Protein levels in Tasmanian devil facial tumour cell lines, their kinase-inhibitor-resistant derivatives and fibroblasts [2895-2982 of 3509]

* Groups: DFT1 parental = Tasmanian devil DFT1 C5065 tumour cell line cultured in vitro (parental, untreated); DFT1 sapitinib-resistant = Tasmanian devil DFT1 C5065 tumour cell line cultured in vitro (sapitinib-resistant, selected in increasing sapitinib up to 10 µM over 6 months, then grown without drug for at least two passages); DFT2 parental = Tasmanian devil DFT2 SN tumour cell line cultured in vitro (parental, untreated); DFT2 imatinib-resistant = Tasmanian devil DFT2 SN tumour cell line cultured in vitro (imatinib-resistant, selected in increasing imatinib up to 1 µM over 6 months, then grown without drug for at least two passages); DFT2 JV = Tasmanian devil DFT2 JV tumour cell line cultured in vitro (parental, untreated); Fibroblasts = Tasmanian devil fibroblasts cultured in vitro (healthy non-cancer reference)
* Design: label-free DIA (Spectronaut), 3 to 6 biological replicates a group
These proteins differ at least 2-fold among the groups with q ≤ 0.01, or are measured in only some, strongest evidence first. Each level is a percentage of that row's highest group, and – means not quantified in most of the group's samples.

SMIM5 (Small integral membrane protein 5) [A0A7N4Q141]: DFT1 parental = 83, DFT1 sapitinib-resistant = 100, DFT2 parental = –, DFT2 imatinib-resistant = 37, DFT2 JV = 39, Fibroblasts = 42; GINS1 (DNA replication complex GINS protein PSF1) [A0A7N4NUB7]: DFT1 parental = 38, DFT1 sapitinib-resistant = 46, DFT2 parental = 100, DFT2 imatinib-resistant = 61, DFT2 JV = 47, Fibroblasts = 29; CBX5 (Chromobox 5) [A0A7N4PTR2]: DFT1 parental = 96, DFT1 sapitinib-resistant = 78, DFT2 parental = 87, DFT2 imatinib-resistant = 100, DFT2 JV = 82, Fibroblasts = 42; LOC116420719 (Leucine-rich repeat-containing protein 14) [A0A7N4P8E3]: DFT1 parental = 30, DFT1 sapitinib-resistant = 33, DFT2 parental = 92, DFT2 imatinib-resistant = 53, DFT2 JV = 91, Fibroblasts = 100; AGAP1 (ArfGAP with GTPase domain, ankyrin repeat and PH domain 1) [A0A7N4NHG0]: DFT1 parental = 51, DFT1 sapitinib-resistant = 42, DFT2 parental = 82, DFT2 imatinib-resistant = 100, DFT2 JV = 68, Fibroblasts = 45; ZNF503 (Zinc finger protein 503) [G3WJG4]: DFT1 parental = 74, DFT1 sapitinib-resistant = 72, DFT2 parental = 75, DFT2 imatinib-resistant = 36, DFT2 JV = 84, Fibroblasts = 100; GOLM2 (Golgi membrane protein 2) [A0A7N4PDP8]: DFT1 parental = 43, DFT1 sapitinib-resistant = 33, DFT2 parental = 33, DFT2 imatinib-resistant = 32, DFT2 JV = 38, Fibroblasts = 100; CROCC (Ciliary rootlet coiled-coil, rootletin) [G3W3J0]: DFT1 parental = 100, DFT1 sapitinib-resistant = 94, DFT2 parental = 42, DFT2 imatinib-resistant = –, DFT2 JV = 54, Fibroblasts = 31; RPE (Ribulose-phosphate 3-epimerase) [A0A7N4NXA8]: DFT1 parental = 40, DFT1 sapitinib-resistant = 39, DFT2 parental = 82, DFT2 imatinib-resistant = 72, DFT2 JV = 86, Fibroblasts = 100; NOSIP (Nitric oxide synthase-interacting protein) [A0A7N4V568]: DFT1 parental = 52, DFT1 sapitinib-resistant = 49, DFT2 parental = 100, DFT2 imatinib-resistant = 92, DFT2 JV = 95, Fibroblasts = 72; LOC100923960 (Complement C4 gamma chain) [A0A7N4PES7]: DFT1 parental = 42, DFT1 sapitinib-resistant = 57, DFT2 parental = 32, DFT2 imatinib-resistant = 100, DFT2 JV = 58, Fibroblasts = 26; TFAP4 (Transcription factor AP-4) [G3WDD2]: DFT1 parental = –, DFT1 sapitinib-resistant = –, DFT2 parental = 57, DFT2 imatinib-resistant = 58, DFT2 JV = 100, Fibroblasts = 25; SMARCB1 (SWI/SNF related, matrix associated, actin dependent regulator of chromatin, subfamily b, member 1) [A0A7N4V5S0]: DFT1 parental = 64, DFT1 sapitinib-resistant = 70, DFT2 parental = 89, DFT2 imatinib-resistant = 94, DFT2 JV = 100, Fibroblasts = 49; DEGS1 (sphingolipid 4-desaturase) [G3VP91]: DFT1 parental = 52, DFT1 sapitinib-resistant = 64, DFT2 parental = 49, DFT2 imatinib-resistant = 54, DFT2 JV = 61, Fibroblasts = 100; PLEKHB2 (PH domain-containing protein) [A0A7N4PH21]: DFT1 parental = 35, DFT1 sapitinib-resistant = 42, DFT2 parental = 67, DFT2 imatinib-resistant = 97, DFT2 JV = 68, Fibroblasts = 100; NPTN (Neuroplastin) [A0A7N4NZM7]: DFT1 parental = 48, DFT1 sapitinib-resistant = 41, DFT2 parental = 98, DFT2 imatinib-resistant = 68, DFT2 JV = 100, Fibroblasts = 46; SH3GLB2 (SH3 domain containing GRB2 like, endophilin B2) [A0A7N4P0J0]: DFT1 parental = 68, DFT1 sapitinib-resistant = 97, DFT2 parental = 57, DFT2 imatinib-resistant = 47, DFT2 JV = 48, Fibroblasts = 100; CUEDC2 (CUE domain containing 2) [A0A7N4NY41]: DFT1 parental = 96, DFT1 sapitinib-resistant = 100, DFT2 parental = 62, DFT2 imatinib-resistant = 44, DFT2 JV = 42, Fibroblasts = –; MTMR8 (phosphatidylinositol-3-phosphatase) [G3VDJ9]: DFT1 parental = 52, DFT1 sapitinib-resistant = 100, DFT2 parental = 28, DFT2 imatinib-resistant = 53, DFT2 JV = 46, Fibroblasts = 29; NSD2 (Nuclear receptor binding SET domain protein 2) [A0A7N4NHU9]: DFT1 parental = 44, DFT1 sapitinib-resistant = 46, DFT2 parental = 100, DFT2 imatinib-resistant = 88, DFT2 JV = 82, Fibroblasts = 90; CBX1 (Chromobox 1) [A0A7N4P5H2]: DFT1 parental = 97, DFT1 sapitinib-resistant = 67, DFT2 parental = 73, DFT2 imatinib-resistant = 100, DFT2 JV = 67, Fibroblasts = 36; SMARCA2 (SWI/SNF related, matrix associated, actin dependent regulator of chromatin, subfamily a, member 2) [G3W0Z6]: DFT1 parental = 100, DFT1 sapitinib-resistant = 93, DFT2 parental = 79, DFT2 imatinib-resistant = 45, DFT2 JV = 74, Fibroblasts = 80; YBX3 (CSD domain-containing protein) [G3VKK4]: DFT1 parental = 76, DFT1 sapitinib-resistant = 73, DFT2 parental = 100, DFT2 imatinib-resistant = 96, DFT2 JV = 90, Fibroblasts = 47; PTEN (Phosphatidylinositol 3,4,5-trisphosphate 3-phosphatase and dual-specificity protein phosphatase PTEN) [A0A7N4P3Y4]: DFT1 parental = 86, DFT1 sapitinib-resistant = 70, DFT2 parental = –, DFT2 imatinib-resistant = –, DFT2 JV = 24, Fibroblasts = 100; KDM2A (Lysine demethylase 2A) [A0A7N4P7E4]: DFT1 parental = 60, DFT1 sapitinib-resistant = 58, DFT2 parental = 56, DFT2 imatinib-resistant = 49, DFT2 JV = 60, Fibroblasts = 100; GLRX5 (Glutaredoxin 5) [G3W2G8]: DFT1 parental = 100, DFT1 sapitinib-resistant = 80, DFT2 parental = 50, DFT2 imatinib-resistant = 50, DFT2 JV = 47, Fibroblasts = 59; LRRK2 (non-specific serine/threonine protein kinase) [G3WVN1]: DFT1 parental = 80, DFT1 sapitinib-resistant = 100, DFT2 parental = 50, DFT2 imatinib-resistant = 52, DFT2 JV = 57, Fibroblasts = 53; PAFAH1B3 (Platelet activating factor acetylhydrolase 1b catalytic subunit 3) [A0A7N4PI64]: DFT1 parental = 48, DFT1 sapitinib-resistant = 41, DFT2 parental = 53, DFT2 imatinib-resistant = 41, DFT2 JV = 43, Fibroblasts = 100; HPCAL1 (Hippocalcin like 1) [A0A7N4P4L6]: DFT1 parental = 73, DFT1 sapitinib-resistant = 65, DFT2 parental = 35, DFT2 imatinib-resistant = 50, DFT2 JV = 60, Fibroblasts = 100.
ASMTL (Acetylserotonin O-methyltransferase like) [A0A7N4NPY5]: DFT1 parental = 60, DFT1 sapitinib-resistant = 100, DFT2 parental = 74, DFT2 imatinib-resistant = 76, DFT2 JV = 55, Fibroblasts = 46; FLRT2 (Fibronectin leucine rich transmembrane protein 2) [A0A7N4NHZ4]: DFT1 parental = –, DFT1 sapitinib-resistant = –, DFT2 parental = –, DFT2 imatinib-resistant = –, DFT2 JV = 100, Fibroblasts = 25; RRP1 (Ribosomal RNA processing 1B) [G3W9A9]: DFT1 parental = 100, DFT1 sapitinib-resistant = 83, DFT2 parental = 62, DFT2 imatinib-resistant = 74, DFT2 JV = 53, Fibroblasts = 45; PLXNA2 (Plexin A2) [G3VZ33]: DFT1 parental = 56, DFT1 sapitinib-resistant = 45, DFT2 parental = 48, DFT2 imatinib-resistant = 44, DFT2 JV = 46, Fibroblasts = 100; ZYG11B (Zyg-11 family member B, cell cycle regulator) [G3VEC9]: DFT1 parental = 79, DFT1 sapitinib-resistant = 100, DFT2 parental = 52, DFT2 imatinib-resistant = 50, DFT2 JV = 69, Fibroblasts = 81; STX2 (Syntaxin 2) [A0A7N4UYZ9]: DFT1 parental = 49, DFT1 sapitinib-resistant = 50, DFT2 parental = 78, DFT2 imatinib-resistant = 70, DFT2 JV = 93, Fibroblasts = 100; MERTK (receptor protein-tyrosine kinase) [G3WS73]: DFT1 parental = 47, DFT1 sapitinib-resistant = 78, DFT2 parental = 42, DFT2 imatinib-resistant = 47, DFT2 JV = 55, Fibroblasts = 100; KDSR (3-dehydrosphinganine reductase) [A0A7N4PSZ6]: DFT1 parental = 59, DFT1 sapitinib-resistant = 56, DFT2 parental = 59, DFT2 imatinib-resistant = 45, DFT2 JV = 67, Fibroblasts = 100; GALK2 (Galactokinase 2) [A0A7N4NVB4]: DFT1 parental = 68, DFT1 sapitinib-resistant = 74, DFT2 parental = 54, DFT2 imatinib-resistant = 29, DFT2 JV = 55, Fibroblasts = 100; C4H1orf52 (CA052 protein) [A0A7N4P242]: DFT1 parental = 100, DFT1 sapitinib-resistant = 88, DFT2 parental = 47, DFT2 imatinib-resistant = 63, DFT2 JV = 41, Fibroblasts = 54; INPP4B (Inositol polyphosphate-4-phosphatase type II B) [G3WQM5]: DFT1 parental = 53, DFT1 sapitinib-resistant = 100, DFT2 parental = –, DFT2 imatinib-resistant = 26, DFT2 JV = 40, Fibroblasts = 25; SUGP2 (SURP and G-patch domain containing 2) [A0A7N4NLM7]: DFT1 parental = 100, DFT1 sapitinib-resistant = 91, DFT2 parental = 70, DFT2 imatinib-resistant = 49, DFT2 JV = 69, Fibroblasts = 92; CDK5 (Uncharacterized protein) [G3W778]: DFT1 parental = 74, DFT1 sapitinib-resistant = 100, DFT2 parental = 50, DFT2 imatinib-resistant = 42, DFT2 JV = 55, Fibroblasts = 54; CTPS1 (CTP synthase) [G3VX48]: DFT1 parental = 45, DFT1 sapitinib-resistant = 64, DFT2 parental = 100, DFT2 imatinib-resistant = 94, DFT2 JV = 75, Fibroblasts = 86; CENPK (Centromere protein K) [G3WDR8]: DFT1 parental = 95, DFT1 sapitinib-resistant = 72, DFT2 parental = 72, DFT2 imatinib-resistant = 68, DFT2 JV = 100, Fibroblasts = 32; FOS (Fos proto-oncogene, AP-1 transcription factor subunit) [G3WZW1]: DFT1 parental = 100, DFT1 sapitinib-resistant = 100, DFT2 parental = –, DFT2 imatinib-resistant = 26, DFT2 JV = –, Fibroblasts = –; AGTPBP1 (tubulin-glutamate carboxypeptidase) [A0A7N4UYY9]: DFT1 parental = 93, DFT1 sapitinib-resistant = 100, DFT2 parental = 44, DFT2 imatinib-resistant = 57, DFT2 JV = 73, Fibroblasts = 54; ZFC3H1 (Putative zinc-finger domain-containing protein) [A0A7N4PX29]: DFT1 parental = 100, DFT1 sapitinib-resistant = 81, DFT2 parental = 44, DFT2 imatinib-resistant = 51, DFT2 JV = 39, Fibroblasts = 40; TMEM161A (Transmembrane protein 161A) [G3WGE8]: DFT1 parental = 82, DFT1 sapitinib-resistant = 91, DFT2 parental = 46, DFT2 imatinib-resistant = 70, DFT2 JV = 59, Fibroblasts = 100; AURKA (Aurora kinase) [A0A7N4Q0Y3]: DFT1 parental = 34, DFT1 sapitinib-resistant = 37, DFT2 parental = 76, DFT2 imatinib-resistant = 100, DFT2 JV = 53, Fibroblasts = 48; KCNN4 (Potassium calcium-activated channel subfamily N member 4) [A0A7N4PWB3]: DFT1 parental = 30, DFT1 sapitinib-resistant = –, DFT2 parental = 74, DFT2 imatinib-resistant = 78, DFT2 JV = 100, Fibroblasts = 33; A0A7N4NJN8 (Death domain-containing protein): DFT1 parental = 85, DFT1 sapitinib-resistant = 100, DFT2 parental = 46, DFT2 imatinib-resistant = 50, DFT2 JV = 50, Fibroblasts = 54; TRIM59 (Tripartite motif containing 59) [A0A7N4NJH0]: DFT1 parental = 48, DFT1 sapitinib-resistant = 51, DFT2 parental = 57, DFT2 imatinib-resistant = 58, DFT2 JV = 56, Fibroblasts = 100; ATP13A3 (Polyamine-transporting ATPase 13A3) [A0A7N4PZY1]: DFT1 parental = 49, DFT1 sapitinib-resistant = 46, DFT2 parental = 67, DFT2 imatinib-resistant = 67, DFT2 JV = 61, Fibroblasts = 100; LDHA (L-lactate dehydrogenase) [A0A7N4NQJ8]: DFT1 parental = 39, DFT1 sapitinib-resistant = 37, DFT2 parental = 47, DFT2 imatinib-resistant = 42, DFT2 JV = 49, Fibroblasts = 100; ACO1 (Aconitase 1) [G3W4I0]: DFT1 parental = 49, DFT1 sapitinib-resistant = 57, DFT2 parental = 58, DFT2 imatinib-resistant = 55, DFT2 JV = 63, Fibroblasts = 100; TBC1D17 (TBC1 domain family member 17) [A0A7N4P742]: DFT1 parental = 94, DFT1 sapitinib-resistant = 100, DFT2 parental = 68, DFT2 imatinib-resistant = 72, DFT2 JV = 49, Fibroblasts = 77; TNS2 (Tensin 2) [A0A7N4PHI9]: DFT1 parental = 72, DFT1 sapitinib-resistant = 36, DFT2 parental = 100, DFT2 imatinib-resistant = 86, DFT2 JV = 75, Fibroblasts = 40; WASHC2C (FAM21/CAPZIP domain-containing protein) [A0A7N4PHE0]: DFT1 parental = 83, DFT1 sapitinib-resistant = 100, DFT2 parental = 66, DFT2 imatinib-resistant = 75, DFT2 JV = 64, Fibroblasts = 50.
MTHFD2 (methenyltetrahydrofolate cyclohydrolase) [G3W395]: DFT1 parental = 74, DFT1 sapitinib-resistant = 85, DFT2 parental = 77, DFT2 imatinib-resistant = 100, DFT2 JV = 87, Fibroblasts = 39; SYAP1 (Synapse associated protein 1) [G3VS73]: DFT1 parental = 48, DFT1 sapitinib-resistant = 50, DFT2 parental = 78, DFT2 imatinib-resistant = 77, DFT2 JV = 66, Fibroblasts = 100; ARHGAP26 (Rho GTPase-activating protein 26) [A0A7N4PYR5]: DFT1 parental = 36, DFT1 sapitinib-resistant = 52, DFT2 parental = 100, DFT2 imatinib-resistant = 65, DFT2 JV = 66, Fibroblasts = –; BRI3BP (BRI3 binding protein) [A0A7N4PA38]: DFT1 parental = 77, DFT1 sapitinib-resistant = 66, DFT2 parental = 44, DFT2 imatinib-resistant = 76, DFT2 JV = 54, Fibroblasts = 100; BMI1 (BMI1 proto-oncogene, polycomb ring finger) [A0A7N4P2R7]: DFT1 parental = 57, DFT1 sapitinib-resistant = 53, DFT2 parental = 100, DFT2 imatinib-resistant = 96, DFT2 JV = 76, Fibroblasts = 49; TIGAR (TP53 induced glycolysis regulatory phosphatase) [G3W4B9]: DFT1 parental = 78, DFT1 sapitinib-resistant = 100, DFT2 parental = 49, DFT2 imatinib-resistant = 52, DFT2 JV = 50, Fibroblasts = 84; ITPRID2 (ITPR interacting domain containing 2) [G3WU17]: DFT1 parental = 58, DFT1 sapitinib-resistant = 55, DFT2 parental = 55, DFT2 imatinib-resistant = 46, DFT2 JV = 54, Fibroblasts = 100; A0A7N4NUW8 (FA complementation group F): DFT1 parental = 100, DFT1 sapitinib-resistant = 85, DFT2 parental = 45, DFT2 imatinib-resistant = 52, DFT2 JV = 52, Fibroblasts = 64; TMEM87A (Transmembrane protein 87A) [G3VV87]: DFT1 parental = 54, DFT1 sapitinib-resistant = 45, DFT2 parental = 79, DFT2 imatinib-resistant = 78, DFT2 JV = 100, Fibroblasts = 87; TMEM18 (Transmembrane protein 18) [A0A7N4NHB7]: DFT1 parental = 48, DFT1 sapitinib-resistant = 47, DFT2 parental = 95, DFT2 imatinib-resistant = 78, DFT2 JV = 73, Fibroblasts = 100; EMD (LEM domain-containing protein) [G3VJV5]: DFT1 parental = 90, DFT1 sapitinib-resistant = 55, DFT2 parental = 42, DFT2 imatinib-resistant = 41, DFT2 JV = 62, Fibroblasts = 100; UBE2A (Ubiquitin conjugating enzyme E2 A) [A0A7N4PN18]: DFT1 parental = 77, DFT1 sapitinib-resistant = 100, DFT2 parental = 94, DFT2 imatinib-resistant = 73, DFT2 JV = 94, Fibroblasts = 45; AHSA2P (Activator of Hsp90 ATPase AHSA1-like N-terminal domain-containing protein) [A0A7N4P2A1]: DFT1 parental = 100, DFT1 sapitinib-resistant = 80, DFT2 parental = 35, DFT2 imatinib-resistant = 55, DFT2 JV = 47, Fibroblasts = 44; UBIAD1 (UbiA prenyltransferase domain-containing protein 1) [G3WIK0]: DFT1 parental = 57, DFT1 sapitinib-resistant = 53, DFT2 parental = 100, DFT2 imatinib-resistant = 96, DFT2 JV = 85, Fibroblasts = 36; MCMBP (Mini-chromosome maintenance complex-binding protein) [A0A7N4PJS0]: DFT1 parental = 89, DFT1 sapitinib-resistant = 100, DFT2 parental = 72, DFT2 imatinib-resistant = 85, DFT2 JV = 68, Fibroblasts = 45; INO80 (Chromatin-remodeling ATPase INO80) [G3WUZ6]: DFT1 parental = 57, DFT1 sapitinib-resistant = 44, DFT2 parental = 100, DFT2 imatinib-resistant = 73, DFT2 JV = 96, Fibroblasts = 69; EPHB4 (receptor protein-tyrosine kinase) [G3W0Z3]: DFT1 parental = 42, DFT1 sapitinib-resistant = 38, DFT2 parental = 51, DFT2 imatinib-resistant = 73, DFT2 JV = 52, Fibroblasts = 100; TPST2 (Protein-tyrosine sulfotransferase) [A0A7N4P3Q3]: DFT1 parental = 51, DFT1 sapitinib-resistant = 100, DFT2 parental = 51, DFT2 imatinib-resistant = 45, DFT2 JV = 40, Fibroblasts = 82; HGH1 (Protein HGH1 homolog) [G3VYZ2]: DFT1 parental = 49, DFT1 sapitinib-resistant = 52, DFT2 parental = 76, DFT2 imatinib-resistant = 55, DFT2 JV = 68, Fibroblasts = 100; RIN2 (Ras and Rab interactor 2) [G3WPV3]: DFT1 parental = –, DFT1 sapitinib-resistant = –, DFT2 parental = 74, DFT2 imatinib-resistant = 46, DFT2 JV = 100, Fibroblasts = 68; ACLY (ATP-citrate synthase) [A0A7N4PBV0]: DFT1 parental = 58, DFT1 sapitinib-resistant = 49, DFT2 parental = 78, DFT2 imatinib-resistant = 88, DFT2 JV = 100, Fibroblasts = 90; ITPR2 (Inositol 1,4,5-trisphosphate receptor) [A0A7N4PQI8]: DFT1 parental = 56, DFT1 sapitinib-resistant = 51, DFT2 parental = 49, DFT2 imatinib-resistant = 51, DFT2 JV = 44, Fibroblasts = 100; WDR54 (WD repeat domain 54) [A0A7N4V1F4]: DFT1 parental = 40, DFT1 sapitinib-resistant = 45, DFT2 parental = 44, DFT2 imatinib-resistant = 61, DFT2 JV = 53, Fibroblasts = 100; MLYCD (Malonyl-CoA decarboxylase) [A0A7N4NME1]: DFT1 parental = 100, DFT1 sapitinib-resistant = 96, DFT2 parental = 56, DFT2 imatinib-resistant = 69, DFT2 JV = 55, Fibroblasts = 50; PPP1R12C (cGMP-dependent protein kinase interacting domain-containing protein) [A0A7N4P8P3]: DFT1 parental = 42, DFT1 sapitinib-resistant = 49, DFT2 parental = 60, DFT2 imatinib-resistant = 50, DFT2 JV = 61, Fibroblasts = 100; KCTD13 (Potassium channel tetramerization domain containing 13) [A0A7N4PPF5]: DFT1 parental = 59, DFT1 sapitinib-resistant = 100, DFT2 parental = 41, DFT2 imatinib-resistant = 54, DFT2 JV = 65, Fibroblasts = 43; PYCR1 (Pyrroline-5-carboxylate reductase) [A0A7N4NXQ3]: DFT1 parental = 100, DFT1 sapitinib-resistant = 75, DFT2 parental = 39, DFT2 imatinib-resistant = 80, DFT2 JV = 68, Fibroblasts = 36; SLC15A4 (Solute carrier family 15 member 4) [G3WPI9]: DFT1 parental = 88, DFT1 sapitinib-resistant = 100, DFT2 parental = 64, DFT2 imatinib-resistant = 48, DFT2 JV = 72, Fibroblasts = 65; ATF1 (Activating transcription factor 1) [G3VQ49]: DFT1 parental = 57, DFT1 sapitinib-resistant = 47, DFT2 parental = 93, DFT2 imatinib-resistant = 82, DFT2 JV = 100, Fibroblasts = 59.
MFSD5 (Molybdate-anion transporter) [A0A7N4NFZ3]: DFT1 parental = 31, DFT1 sapitinib-resistant = 26, DFT2 parental = 30, DFT2 imatinib-resistant = 39, DFT2 JV = 42, Fibroblasts = 100.